Proteins in mitochondria-enriched fractions from MCF-12F, T47D and MDA-MB-231 human breast cell lines (1 to 153 of 306)

Mitochondria-enriched fractions were prepared from three human breast epithelial cell lines and analysed by label-free data-independent mass spectrometry. MCF-12F is a non-tumorigenic mammary epithelial line used as a healthy reference. T47D is a luminal, oestrogen-receptor-positive breast cancer line. MDA-MB-231 is a triple-negative breast cancer line with a mesenchymal-like phenotype.

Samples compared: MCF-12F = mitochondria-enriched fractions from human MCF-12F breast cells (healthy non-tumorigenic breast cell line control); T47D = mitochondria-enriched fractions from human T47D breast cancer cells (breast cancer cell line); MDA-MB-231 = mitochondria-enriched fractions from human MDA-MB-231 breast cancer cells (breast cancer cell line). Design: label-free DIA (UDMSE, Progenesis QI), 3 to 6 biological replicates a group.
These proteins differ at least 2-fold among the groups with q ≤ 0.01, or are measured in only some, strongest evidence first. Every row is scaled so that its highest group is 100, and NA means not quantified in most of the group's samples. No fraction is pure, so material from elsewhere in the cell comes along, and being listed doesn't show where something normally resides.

- Keratin, type I cytoskeletal 19 (KRT19); MCF-12F = <1, T47D = 100, MDA-MB-231 = 6
- Vimentin (VIM); MCF-12F = 2, T47D = <1, MDA-MB-231 = 100
- Ankycorbin (RAI14); MCF-12F = 4, T47D = <1, MDA-MB-231 = 100
- Protein ITPRID2 (ITPRID2); MCF-12F = <1, T47D = <1, MDA-MB-231 = 100
- 4-aminobutyrate aminotransferase, mitochondrial (ABAT); MCF-12F = <1, T47D = 100, MDA-MB-231 = <1
- POU domain, class 2, transcription factor 1 (POU2F1); MCF-12F = <1, T47D = 100, MDA-MB-231 = 1
- Sperm protein associated with the nucleus on the X chromosome B1 (SPANXB1/SPANXA1); MCF-12F = 2, T47D = 1, MDA-MB-231 = 100
- Twinfilin-2 (TWF2); MCF-12F = 100, T47D = <1, MDA-MB-231 = 2
- Creatine kinase U-type, mitochondrial (CKMT1A); MCF-12F = 58, T47D = 100, MDA-MB-231 = 3
- Carnitine O-palmitoyltransferase 1, liver isoform (CPT1A); MCF-12F = <1, T47D = 100, MDA-MB-231 = 2
- AP-1 complex subunit beta-1 (AP1B1); MCF-12F = 4, T47D = 100, MDA-MB-231 = <1
- Plakophilin-3 (PKP3); MCF-12F = 100, T47D = 31, MDA-MB-231 = 1
- Stonin-1 (STON1); MCF-12F = 2, T47D = <1, MDA-MB-231 = 100
- Protein FAM221B (FAM221B); MCF-12F = 100, T47D = <1, MDA-MB-231 = <1
- Mucin-1 (MUC1); MCF-12F = <1, T47D = 100, MDA-MB-231 = NA
- Actin-related protein 3B (ACTR3B/ACTR3C); MCF-12F = 2, T47D = 100, MDA-MB-231 = 3
- Protein NDRG1 (NDRG1); MCF-12F = 12, T47D = <1, MDA-MB-231 = 100
- Caldesmon (CALD1); MCF-12F = 100, T47D = 1, MDA-MB-231 = 19
- Keratin, type II cytoskeletal 8 (KRT8); MCF-12F = 4, T47D = 100, MDA-MB-231 = 11
- Procollagen galactosyltransferase 1 (COLGALT1); MCF-12F = 100, T47D = <1, MDA-MB-231 = 2
- Cathepsin D (CTSD); MCF-12F = 1, T47D = 100, MDA-MB-231 = 7
- Aminopeptidase N (ANPEP); MCF-12F = 100, T47D = 2, MDA-MB-231 = 5
- CD151 antigen (CD151); MCF-12F = 100, T47D = <1, MDA-MB-231 = 13
- Rho guanine nucleotide exchange factor 38 (ARHGEF38); MCF-12F = 100, T47D = 55, MDA-MB-231 = 1
- V-set and immunoglobulin domain-containing protein 10-like (VSIG10L); MCF-12F = 2, T47D = <1, MDA-MB-231 = 100
- Unconventional myosin-Ib (MYO1B); MCF-12F = 100, T47D = 3, MDA-MB-231 = 4
- Filamin-A (FLNA); MCF-12F = 100, T47D = 2, MDA-MB-231 = 25
- 4-trimethylaminobutyraldehyde dehydrogenase (ALDH9A1); MCF-12F = 2, T47D = 100, MDA-MB-231 = 3
- Mitochondrial-processing peptidase subunit alpha (PMPCA); MCF-12F = <1, T47D = 100, MDA-MB-231 = 1
- Anterior gradient protein 2 homolog (AGR2); MCF-12F = 8, T47D = 100, MDA-MB-231 = 10
- Superoxide dismutase [Mn], mitochondrial (SOD2); MCF-12F = 100, T47D = 2, MDA-MB-231 = 14
- Nesprin-3 (SYNE3); MCF-12F = 100, T47D = 7, MDA-MB-231 = 1
- Elongation factor Ts, mitochondrial (TSFM); MCF-12F = 9, T47D = 100, MDA-MB-231 = 1
- Importin subunit alpha-1 (KPNA2); MCF-12F = 2, T47D = 87, MDA-MB-231 = 100
- Puratrophin-1 (PLEKHG4); MCF-12F = 10, T47D = 100, MDA-MB-231 = 2
- Thiol S-methyltransferase TMT1A (TMT1A); MCF-12F = 20, T47D = 100, MDA-MB-231 = 3
- BBSome complex member BBS2 (BBS2); MCF-12F = 6, T47D = 2, MDA-MB-231 = 100
- Corrinoid adenosyltransferase MMAB (MMAB); MCF-12F = 3, T47D = 100, MDA-MB-231 = 2
- Myomesin-3 (MYOM3); MCF-12F = 1, T47D = 31, MDA-MB-231 = 100
- Dynein axonemal heavy chain 5 (DNAH5); MCF-12F = 3, T47D = 6, MDA-MB-231 = 100
- DnaJ homolog subfamily C member 15 (DNAJC15); MCF-12F = 3, T47D = 2, MDA-MB-231 = 100
- Catenin beta-1 (CTNNB1); MCF-12F = 100, T47D = 61, MDA-MB-231 = 2
- Myotubularin (MTM1); MCF-12F = 2, T47D = 100, MDA-MB-231 = 5
- Serine/threonine-protein phosphatase 2A 65 kDa regulatory subunit A alpha isoform (PPP2R1A); MCF-12F = 2, T47D = 15, MDA-MB-231 = 100
- Pyrroline-5-carboxylate reductase 1, mitochondrial (PYCR1); MCF-12F = 2, T47D = 100, MDA-MB-231 = 13
- IQ domain-containing protein H (IQCH); MCF-12F = 2, T47D = 100, MDA-MB-231 = 13
- Chromosome 6 open reading frame 107_ isoform CRA_b (UHRF1BP1); MCF-12F = 7, T47D = <1, MDA-MB-231 = 100
- Cold shock domain-containing protein E1 (CSDE1); MCF-12F = 100, T47D = 1, MDA-MB-231 = <1
- DnaJ homolog subfamily A member 2 (DNAJA2); MCF-12F = 39, T47D = 3, MDA-MB-231 = 100
- Glycolipid transfer protein domain-containing protein 2 (GLTPD2); MCF-12F = 100, T47D = 1, MDA-MB-231 = 10
- Cadherin-2 (CDH2); MCF-12F = 3, T47D = 100, MDA-MB-231 = 12
- Nuclear pore complex protein Nup93 (NUP93); MCF-12F = 100, T47D = 2, MDA-MB-231 = 33
- Serum paraoxonase/arylesterase 2 (PON2); MCF-12F = 100, T47D = 2, MDA-MB-231 = NA
- Little elongation complex subunit 2 (ICE2); MCF-12F = 4, T47D = 100, MDA-MB-231 = 5
- Junction plakoglobin (JUP); MCF-12F = 100, T47D = 62, MDA-MB-231 = 2
- CASP8-associated protein 2 (CASP8AP2); MCF-12F = 22, T47D = 100, MDA-MB-231 = 4
- N-alpha-acetyltransferase 25, NatB auxiliary subunit (NAA25); MCF-12F = 2, T47D = 100, MDA-MB-231 = 3
- Versican core protein (VCAN); MCF-12F = 100, T47D = 4, MDA-MB-231 = 16
- Pyrroline-5-carboxylate reductase (J3KR12); MCF-12F = 14, T47D = 3, MDA-MB-231 = 100
- Melanotransferrin (MELTF); MCF-12F = 43, T47D = 3, MDA-MB-231 = 100
- Regulator of microtubule dynamics protein 2 (RMDN2); MCF-12F = 1, T47D = 11, MDA-MB-231 = 100
- Coatomer subunit delta (ARCN1); MCF-12F = 4, T47D = 37, MDA-MB-231 = 100
- Protein S100-A14 (S100A14); MCF-12F = 100, T47D = 6, MDA-MB-231 = 10
- Poly(A) RNA polymerase, mitochondrial (MTPAP); MCF-12F = 100, T47D = 8, MDA-MB-231 = 3
- Desmin (DES); MCF-12F = 2, T47D = 14, MDA-MB-231 = 100
- Moesin (MSN/ADAMTS20); MCF-12F = 35, T47D = 2, MDA-MB-231 = 100
- Phospholipid-transporting ATPase IC (ATP8B1); MCF-12F = 100, T47D = 2, MDA-MB-231 = 1
- Matrin-3 (MATR3); MCF-12F = 3, T47D = 100, MDA-MB-231 = 14
- Palladin (PALLD); MCF-12F = 100, T47D = 1, MDA-MB-231 = 15
- Zinc finger protein 101 (ZNF101); MCF-12F = 12, T47D = 100, MDA-MB-231 = 6
- Radical S-adenosyl methionine domain-containing protein 1, mitochondrial (RSAD1); MCF-12F = 100, T47D = 21, MDA-MB-231 = 2
- Serpin B7 (SERPINB7); MCF-12F = 2, T47D = 8, MDA-MB-231 = 100
- FERM domain-containing protein 4B (FRMD4B); MCF-12F = 100, T47D = 3, MDA-MB-231 = 4
- Monocarboxylate transporter 1 (SLC16A1); MCF-12F = 100, T47D = 9, MDA-MB-231 = 5
- DnaJ homolog subfamily A member 1 (DNAJA1); MCF-12F = 4, T47D = 49, MDA-MB-231 = 100
- Filamin-B (FLNB); MCF-12F = 100, T47D = 6, MDA-MB-231 = 28
- Inner nuclear membrane protein Man1 (LEMD3); MCF-12F = 2, T47D = 100, MDA-MB-231 = 50
- PH and SEC7 domain-containing protein 3 (PSD3); MCF-12F = 3, T47D = 4, MDA-MB-231 = 100
- Integrin alpha-V (ITGAV); MCF-12F = 100, T47D = 5, MDA-MB-231 = 3
- Mitogen-activated protein kinase kinase kinase 15 (MAP3K15); MCF-12F = 5, T47D = 9, MDA-MB-231 = 100
- Sperm protein associated with the nucleus on the X chromosome D (SPANXD/SPANXC); MCF-12F = 15, T47D = 7, MDA-MB-231 = 100
- Netrin-4 (NTN4); MCF-12F = 6, T47D = 100, MDA-MB-231 = 9
- Tetratricopeptide repeat protein 7A (TTC7A); MCF-12F = 3, T47D = 43, MDA-MB-231 = 100
- Integrin alpha-6 (ITGA6); MCF-12F = 100, T47D = 3, MDA-MB-231 = 18
- Fibulin-1 (FBLN1); MCF-12F = 3, T47D = 100, MDA-MB-231 = 14
- Ladinin-1 (LAD1); MCF-12F = 100, T47D = 4, MDA-MB-231 = 6
- Methylcrotonoyl-CoA carboxylase subunit alpha, mitochondrial (MCCC1); MCF-12F = 4, T47D = 100, MDA-MB-231 = 5
- Zinc finger transcription factor Trps1 (TRPS1); MCF-12F = 13, T47D = 100, MDA-MB-231 = 10
- Prostaglandin F2 receptor negative regulator (PTGFRN); MCF-12F = 5, T47D = 100, MDA-MB-231 = 8
- Cleavage stimulation factor subunit 2 (CSTF2); MCF-12F = 100, T47D = 3, MDA-MB-231 = 17
- Electrogenic aspartate/glutamate antiporter SLC25A12, mitochondrial (SLC25A12); MCF-12F = 100, T47D = 6, MDA-MB-231 = 24
- Persulfide dioxygenase ETHE1, mitochondrial (ETHE1); MCF-12F = 100, T47D = 2, MDA-MB-231 = 5
- Glycerol-3-phosphate dehydrogenase, mitochondrial (GPD2); MCF-12F = 100, T47D = 6, MDA-MB-231 = 46
- Histone H1.4 (H1-4); MCF-12F = 5, T47D = 76, MDA-MB-231 = 100
- Sodium/potassium-transporting ATPase subunit beta-3 (ATP1B3); MCF-12F = 100, T47D = 3, MDA-MB-231 = 10
- Surfeit locus protein 1 (SURF1); MCF-12F = 6, T47D = 100, MDA-MB-231 = NA
- Programmed cell death 6-interacting protein (PDCD6IP); MCF-12F = 5, T47D = 76, MDA-MB-231 = 100
- Telomerase protein component 1 (TEP1); MCF-12F = 27, T47D = 100, MDA-MB-231 = 9
- Chromodomain-helicase-DNA-binding protein 6 (CHD6); MCF-12F = 13, T47D = 100, MDA-MB-231 = 4
- Histone acetyltransferase KAT6B (KAT6B); MCF-12F = 100, T47D = 5, MDA-MB-231 = 3
- Myosin light polypeptide 6 (MYL6); MCF-12F = 68, T47D = 10, MDA-MB-231 = 100
- SH3 domain-containing kinase-binding protein 1 (SH3KBP1); MCF-12F = 13, T47D = 5, MDA-MB-231 = 100
- Lamina-associated polypeptide 2, isoform alpha (TMPO); MCF-12F = 9, T47D = 95, MDA-MB-231 = 100
- ERO1-like protein alpha (ERO1A); MCF-12F = 100, T47D = NA, MDA-MB-231 = 3
- D-3-phosphoglycerate dehydrogenase (PHGDH); MCF-12F = 23, T47D = 100, MDA-MB-231 = 13
- Caveolae-associated protein 1 (CAVIN1); MCF-12F = 100, T47D = 11, MDA-MB-231 = 83
- Kinesin-like protein KIF21B (KIF21B); MCF-12F = 100, T47D = 3, MDA-MB-231 = 42
- Stalled ribosome sensor GCN1 (GCN1); MCF-12F = 5, T47D = 100, MDA-MB-231 = 9
- 1-phosphatidylinositol 4,5-bisphosphate phosphodiesterase gamma-1 (PLCG1); MCF-12F = 7, T47D = 100, MDA-MB-231 = 12
- Centriolar coiled-coil protein of 110 kDa (CCP110); MCF-12F = 100, T47D = 15, MDA-MB-231 = 5
- Tetratricopeptide repeat protein 6 (TTC6); MCF-12F = 69, T47D = 6, MDA-MB-231 = 100
- Serine/threonine-protein kinase SIK3 (SIK3); MCF-12F = 100, T47D = 3, MDA-MB-231 = 5
- Probable E3 ubiquitin-protein ligase HECTD4 (HECTD4); MCF-12F = 27, T47D = 5, MDA-MB-231 = 100
- Protein Niban 2 (NIBAN2); MCF-12F = 18, T47D = 11, MDA-MB-231 = 100
- Myosin-9 (MYH9/CARNS1); MCF-12F = 63, T47D = 14, MDA-MB-231 = 100
- Kinesin-like protein KIF27 (KIF27); MCF-12F = 41, T47D = 5, MDA-MB-231 = 100
- Myosin-6 (MYH6); MCF-12F = 100, T47D = 4, MDA-MB-231 = 23
- Prohibitin-2 (PHB2); MCF-12F = 51, T47D = 13, MDA-MB-231 = 100
- Guanine nucleotide-binding protein subunit alpha-11 (GNA11); MCF-12F = 100, T47D = 4, MDA-MB-231 = 4
- Inactive C-alpha-formylglycine-generating enzyme 2 (SUMF2); MCF-12F = 16, T47D = 100, MDA-MB-231 = 5
- Protein diaphanous homolog 1 (DIAPH1); MCF-12F = 12, T47D = 100, MDA-MB-231 = 48
- Serine/threonine-protein phosphatase 4 regulatory subunit 1 (PPP4R1); MCF-12F = 67, T47D = 7, MDA-MB-231 = 100
- ATP synthase peripheral stalk subunit F6, mitochondrial (ATP5PF); MCF-12F = 6, T47D = 55, MDA-MB-231 = 100
- High mobility group protein HMG-I/HMG-Y (HMGA1); MCF-12F = 12, T47D = 10, MDA-MB-231 = 100
- Unhealthy ribosome biogenesis protein 2 homolog (URB2); MCF-12F = 4, T47D = 7, MDA-MB-231 = 100
- Dynein axonemal heavy chain 2 (DNAH2); MCF-12F = 12, T47D = 100, MDA-MB-231 = 8
- Talin-2 (TLN2); MCF-12F = 15, T47D = 100, MDA-MB-231 = 17
- Serine-protein kinase ATM (ATM); MCF-12F = 52, T47D = 100, MDA-MB-231 = 5
- TBC1 domain family member 9B (TBC1D9B); MCF-12F = 100, T47D = 9, MDA-MB-231 = 73
- Eukaryotic translation initiation factor 5B (EIF5B); MCF-12F = 8, T47D = 100, MDA-MB-231 = 27
- Amino acid transporter heavy chain SLC3A2 (SLC3A2); MCF-12F = 100, T47D = 17, MDA-MB-231 = 7
- Rho guanine nucleotide exchange factor 10 (ARHGEF10); MCF-12F = 100, T47D = 4, MDA-MB-231 = 28
- Acetyl-CoA carboxylase 2 (ACACB); MCF-12F = 84, T47D = 11, MDA-MB-231 = 100
- Hydroxysteroid dehydrogenase-like protein 2 (HSDL2); MCF-12F = 100, T47D = 6, MDA-MB-231 = 55
- Cell growth-regulating nucleolar protein (LYAR); MCF-12F = 81, T47D = 6, MDA-MB-231 = 100
- Serine/threonine-protein phosphatase with EF-hands 2 (PPEF2); MCF-12F = NA, T47D = 100, MDA-MB-231 = 5
- Histone H1.5 (H1-5); MCF-12F = 11, T47D = 100, MDA-MB-231 = 25
- Junctional adhesion molecule A (F11R); MCF-12F = 100, T47D = 30, MDA-MB-231 = 12
- SH3 domain and tetratricopeptide repeat-containing protein 2 (SH3TC2); MCF-12F = 11, T47D = 33, MDA-MB-231 = 100
- NLR family CARD domain-containing protein 3 (NLRC3); MCF-12F = 51, T47D = 12, MDA-MB-231 = 100
- Neurofibromin (NF1); MCF-12F = 17, T47D = 100, MDA-MB-231 = 19
- Structural maintenance of chromosomes protein 1A (SMC1A); MCF-12F = 9, T47D = 100, MDA-MB-231 = 35
- ATPase family AAA domain-containing protein 3A (ATAD3A); MCF-12F = 48, T47D = 5, MDA-MB-231 = 100
- Spermatogenesis-associated protein 31G1 (SPATA31G1); MCF-12F = 100, T47D = 13, MDA-MB-231 = 5
- Guanine nucleotide-binding protein G(I)/G(S)/G(O) subunit gamma-12 (GNG12); MCF-12F = 100, T47D = 5, MDA-MB-231 = 20
- WD repeat and FYVE domain-containing protein 3 (WDFY3); MCF-12F = 11, T47D = 100, MDA-MB-231 = 5
- Rab GTPase-binding effector protein 1 (RABEP1); MCF-12F = 10, T47D = 100, MDA-MB-231 = 61
- Bridge-like lipid transfer protein family member 2 (BLTP2); MCF-12F = 100, T47D = 11, MDA-MB-231 = 49
- Histone H1.2 (H1-2/H1-3/H1-1/…); MCF-12F = 9, T47D = 75, MDA-MB-231 = 100
- Vesicular integral-membrane protein VIP36 (LMAN2); MCF-12F = 14, T47D = 100, MDA-MB-231 = 30
- Actin, cytoplasmic 1 (ACTB/ACTG1); MCF-12F = 100, T47D = 12, MDA-MB-231 = 8
- Protein FAM186B (FAM186B); MCF-12F = 17, T47D = 100, MDA-MB-231 = 26
- 5'-nucleotidase (NT5E); MCF-12F = 100, T47D = 13, MDA-MB-231 = 41

The most variable proteins follow each line's known identity. Keratins 8 and 19 and mucin-1 peak in luminal T47D, vimentin and NDRG1 peak in MDA-MB-231, and filamin A, caldesmon and CD151 are highest in MCF-12F. Mitochondrial creatine kinase CKMT1A is abundant in T47D and MCF-12F but barely detected in MDA-MB-231, while CPT1A is highest in T47D. These are enriched rather than pure mitochondrial fractions, so many cytoskeletal and membrane proteins are present, and some differences may reflect how cleanly each line fractionates.